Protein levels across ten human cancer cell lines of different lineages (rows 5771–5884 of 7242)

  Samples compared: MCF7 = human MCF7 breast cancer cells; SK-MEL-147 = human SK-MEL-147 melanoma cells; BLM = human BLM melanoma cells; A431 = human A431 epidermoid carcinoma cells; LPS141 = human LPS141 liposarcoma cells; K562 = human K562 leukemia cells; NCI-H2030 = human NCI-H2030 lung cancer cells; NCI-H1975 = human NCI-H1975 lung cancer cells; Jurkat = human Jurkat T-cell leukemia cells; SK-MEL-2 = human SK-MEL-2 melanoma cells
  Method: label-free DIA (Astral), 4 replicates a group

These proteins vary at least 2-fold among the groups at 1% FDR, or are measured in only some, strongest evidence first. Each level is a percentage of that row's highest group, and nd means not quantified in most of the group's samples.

Symbol,Protein name,MCF7,SK-MEL-147,BLM,A431,LPS141,K562,NCI-H2030,NCI-H1975,Jurkat,SK-MEL-2
FBN2,Fibrillin-2,nd,31,38,nd,100,nd,nd,nd,nd,nd
PTPMT1,Phosphatidylglycerophosphatase and protein-tyrosine phosphatase 1,46,21,33,100,10,32,7,49,15,13
OTULINL,Inactive ubiquitin thioesterase OTULINL,55,57,nd,nd,100,nd,16,nd,32,nd
ARHGAP9,Rho GTPase-activating protein 9,nd,nd,nd,nd,54,23,nd,nd,100,nd
SNX13,Sorting nexin-13,72,38,33,47,67,57,100,66,76,50
ENOSF1,Mitochondrial enolase superfamily member 1,64,nd,60,46,100,60,38,61,56,46
NEGR1,Neuronal growth regulator 1,nd,53,27,nd,35,nd,100,nd,nd,nd
RPL7L1,Ribosomal protein uL30-like,78,99,97,84,77,45,83,56,86,100
VTI1A,Vesicle transport through interaction with t-SNAREs homolog 1A,100,37,78,49,59,48,49,70,76,42
ATP2B2,Plasma membrane calcium-transporting ATPase 2,64,35,40,49,78,nd,53,100,nd,64
SRSF8,Serine/arginine-rich splicing factor 8,27,47,100,27,42,40,64,22,60,38
MAGEB4,Melanoma-associated antigen B4,nd,100,nd,nd,nd,28,98,nd,nd,nd
PALD1,Paladin,nd,nd,37,nd,nd,nd,64,nd,100,nd
KLHL4,Kelch-like protein 4,nd,nd,nd,nd,nd,nd,37,100,nd,nd
FBXO21,F-box only protein 21,100,57,80,65,41,nd,36,41,49,43
KDM4B,Lysine-specific demethylase 4B,54,52,40,40,75,51,66,100,76,46
ERP29,Endoplasmic reticulum resident protein 29,76,52,46,73,37,72,57,55,39,100
RAD54L2,Helicase ARIP4,30,84,69,40,76,57,51,64,100,76
CAMKMT,Calmodulin-lysine N-methyltransferase,75,32,81,96,85,78,100,49,77,44
TRMT13,tRNA:m(4)X modification enzyme TRM13 homolog,nd,41,47,100,61,41,32,nd,34,39
WBP4,WW domain-binding protein 4,47,63,48,40,48,42,52,22,100,36
PAK6,Serine/threonine-protein kinase PAK 6,nd,nd,nd,100,nd,nd,nd,24,nd,nd
SYNE1,Nesprin-1,nd,nd,43,nd,100,nd,37,nd,nd,55
CLDN12,Claudin-12,nd,32,26,100,nd,nd,nd,nd,nd,80
PATZ1,"POZ-, AT hook-, and zinc finger-containing protein 1",100,71,49,nd,59,nd,31,54,68,39
OSTC,Oligosaccharyltransferase complex subunit OSTC,83,59,64,40,100,64,51,53,54,62
SEPTIN9,Septin-9,100,53,68,82,81,49,79,69,57,85
AFAP1L1,Actin filament-associated protein 1-like 1,nd,30,59,67,98,nd,nd,nd,nd,100
AMMECR1L,AMMECR1-like protein,45,100,95,33,89,59,61,36,71,80
NEK1,Serine/threonine-protein kinase Nek1,31,nd,42,39,84,83,41,80,100,82
LIMK1,LIM domain kinase 1,67,79,35,100,49,40,89,68,97,62
MRAS,Ras-related protein M-Ras,nd,36,nd,nd,79,nd,39,100,nd,30
APOBEC3C,DNA dC->dU-editing enzyme APOBEC-3C,nd,59,12,75,44,100,nd,47,19,59
WASF3,Actin-binding protein WASF3,26,100,60,nd,31,nd,nd,nd,24,nd
UPF3A,Regulator of nonsense transcripts 3A,41,100,69,72,43,62,55,24,nd,nd
HERPUD2,Homocysteine-responsive endoplasmic reticulum-resident ubiquitin-like domain member 2 protein,67,25,nd,100,nd,34,39,53,nd,42
EXOSC3,Exosome complex component RRP40,49,100,99,70,44,94,60,51,64,70
MRPS12,Small ribosomal subunit protein uS12m,89,81,83,65,58,100,63,42,70,76
TDG,G/T mismatch-specific thymine DNA glycosylase,100,34,45,55,58,58,43,40,55,27
TCEAL9,Transcription elongation factor A protein-like 9,nd,nd,nd,25,nd,nd,100,nd,nd,nd
AMMECR1,Nuclear protein AMMECR1,55,69,45,81,65,100,nd,79,35,48
HDGF,Hepatoma-derived growth factor,49,94,100,61,46,46,78,71,53,43
ZNF668,Zinc finger protein 668,92,100,86,62,71,44,54,41,91,78
SETD1A,Histone-lysine N-methyltransferase SETD1A,75,65,45,55,50,84,75,47,100,69
NAV3,Neuron navigator 3,nd,62,49,nd,100,nd,nd,nd,nd,45
BIRC5,Baculoviral IAP repeat-containing protein 5,40,50,100,40,60,62,53,33,52,39
XPA,DNA repair protein complementing XP-A cells,38,59,84,52,42,56,50,49,100,32
CLPP,"ATP-dependent Clp protease proteolytic subunit, mitochondrial",40,60,45,44,56,63,61,100,66,50
DUS4L,tRNA-dihydrouridine(20a/20b) synthase [NAD(P)+]-like,nd,nd,30,51,nd,100,28,17,19,49
HSPG2,Basement membrane-specific heparan sulfate proteoglycan core protein,nd,42,46,100,42,75,28,42,nd,52
VPS37A,Vacuolar protein sorting-associated protein 37A,72,75,100,60,76,77,46,68,67,71
NBR1,Next to BRCA1 gene 1 protein,49,38,45,100,85,40,45,34,45,31
DYNLRB2/DYNLRB1,Dynein light chain roadblock-type 2,68,82,65,45,64,43,100,64,33,60
TAF9B,Transcription initiation factor TFIID subunit 9B,61,65,100,58,45,47,99,80,61,41
IFT70B/IFT70A,Intraflagellar transport protein 70B,nd,34,74,100,30,nd,45,29,nd,40
TMED10,Transmembrane emp24 domain-containing protein 10,100,58,61,83,63,50,67,52,48,65
TINF2,TERF1-interacting nuclear factor 2,47,43,30,21,46,24,100,48,69,57
TTC7A,Tetratricopeptide repeat protein 7A,34,nd,nd,100,51,nd,92,56,48,31
TSR2,Pre-rRNA-processing protein TSR2 homolog,71,89,100,92,88,61,38,96,85,66
SLC29A3,Equilibrative nucleoside transporter 3,100,nd,nd,15,nd,nd,25,38,nd,nd
CDC16,Cell division cycle protein 16 homolog,66,72,82,86,90,86,84,64,44,100
EPS8L1,Epidermal growth factor receptor kinase substrate 8-like protein 1,100,nd,nd,37,nd,nd,nd,nd,nd,nd
ARHGAP25,Rho GTPase-activating protein 25,nd,nd,nd,nd,nd,30,nd,nd,100,nd
TSPYL2,Testis-specific Y-encoded-like protein 2,nd,44,nd,25,43,27,43,nd,100,nd
SLC9A6,Sodium/hydrogen exchanger 6,75,22,40,65,60,37,53,100,58,85
MRPS11,Small ribosomal subunit protein uS11m,100,85,74,58,53,72,93,50,84,69
MAPKAPK5,MAP kinase-activated protein kinase 5,57,45,32,92,48,100,34,68,40,48
ZNF106,Zinc finger protein 106,46,84,43,77,100,45,53,44,85,67
PARD6A,Partitioning defective 6 homolog alpha,nd,nd,nd,nd,nd,nd,100,nd,12,nd
FBXO46,F-box only protein 46,28,71,87,61,35,100,80,46,94,31
HEG1,Protein HEG homolog 1,nd,37,100,nd,53,nd,nd,65,nd,26
NFKBIE,NF-kappa-B inhibitor epsilon,56,29,46,100,74,83,48,27,36,48
TRAPPC6B,Trafficking protein particle complex subunit 6B,76,79,93,45,63,29,100,81,51,87
MNT,Max-binding protein MNT,48,44,58,47,40,57,42,66,100,61
SNX29,Sorting nexin-29,100,51,37,42,54,50,47,45,56,59
FBXL19,F-box/LRR-repeat protein 19,100,64,49,50,nd,80,49,nd,79,30
CEP57,Centrosomal protein of 57 kDa,nd,24,37,45,51,66,41,65,100,48
NR2C1,Nuclear receptor subfamily 2 group C member 1,43,58,79,67,100,59,84,28,82,36
KCNMA1,Calcium-activated potassium channel subunit alpha-1,nd,60,100,nd,75,nd,35,nd,nd,nd
ARAP1,"Arf-GAP with Rho-GAP domain, ANK repeat and PH domain-containing protein 1",79,79,89,61,91,100,71,67,66,49
HYCC2,Hyccin 2,100,33,39,nd,20,42,47,nd,61,nd
MSRB3,Methionine-R-sulfoxide reductase B3,nd,64,86,51,100,nd,80,29,nd,31
GPSM1,G-protein-signaling modulator 1,81,100,77,nd,53,53,56,76,36,nd
TTC39B,Tetratricopeptide repeat protein 39B,88,nd,nd,100,57,nd,20,nd,nd,62
PECAM1,Platelet endothelial cell adhesion molecule,nd,nd,nd,nd,nd,25,nd,nd,100,nd
CCDC86,Coiled-coil domain-containing protein 86,47,87,91,60,100,58,68,67,97,58
GFER,FAD-linked sulfhydryl oxidase ALR,87,62,46,52,75,100,68,85,61,96
RASAL1,RasGAP-activating-like protein 1,100,nd,nd,68,nd,nd,nd,nd,39,nd
GPATCH2L,G patch domain-containing protein 2-like,nd,74,100,54,46,32,58,31,53,65
SETD2,Histone-lysine N-methyltransferase SETD2,53,100,67,56,88,82,58,71,80,48
RCBTB1,RCC1 and BTB domain-containing protein 1,nd,55,71,nd,32,20,49,nd,100,39
ATP5PD,"ATP synthase peripheral stalk subunit d, mitochondrial",68,67,55,65,47,83,100,56,59,55
CISD3,"CDGSH iron-sulfur domain-containing protein 3, mitochondrial",70,44,48,48,37,83,100,43,98,59
FBRS,Probable fibrosin-1,100,47,59,69,30,80,62,44,83,53
EDRF1,Erythroid differentiation-related factor 1,99,100,47,97,94,38,78,89,56,94
ARMH3,Armadillo-like helical domain-containing protein 3,100,57,45,66,73,nd,46,72,59,69
AK5,Adenylate kinase isoenzyme 5,nd,nd,100,nd,25,nd,nd,nd,nd,nd
C1orf226,Uncharacterized protein C1orf226,100,30,nd,57,27,nd,nd,73,nd,70
VAMP2,Vesicle-associated membrane protein 2,31,37,58,22,36,37,100,28,32,31
KAT6A,Histone acetyltransferase KAT6A,76,79,47,56,100,50,32,49,76,64
ENO3,Beta-enolase,37,46,100,70,75,68,40,53,78,57
COPS7B,COP9 signalosome complex subunit 7b,48,94,85,52,57,97,48,50,100,71
NRP1,Neuropilin-1,38,44,100,nd,56,nd,96,34,nd,nd
POLR2M,DNA-directed RNA polymerase II subunit GRINL1A,60,100,34,76,93,83,35,40,73,58
ANAPC4,Anaphase-promoting complex subunit 4,77,68,64,82,47,100,83,66,70,81
MRPS33,Small ribosomal subunit protein mS33,96,65,94,78,48,100,79,52,79,66
DIABLO,Diablo IAP-binding mitochondrial protein,100,68,65,50,61,97,72,37,51,61
RRAGB/RRAGA,Ras-related GTP-binding protein B,62,70,100,63,40,55,54,64,90,80
C18orf21,UPF0711 protein C18orf21,43,45,100,61,46,54,39,48,60,68
FITM2,Acyl-coenzyme A diphosphatase FITM2,47,36,58,23,25,nd,58,100,nd,56
TBPL1,TATA box-binding protein-like 1,51,75,66,66,65,100,84,45,71,77
HOXB4,Homeobox protein Hox-B4,nd,27,nd,nd,23,100,nd,nd,37,nd
WIPI2,WD repeat domain phosphoinositide-interacting protein 2,89,45,57,56,67,85,56,100,61,54
GAB1,GRB2-associated-binding protein 1,100,31,49,82,51,69,nd,79,nd,98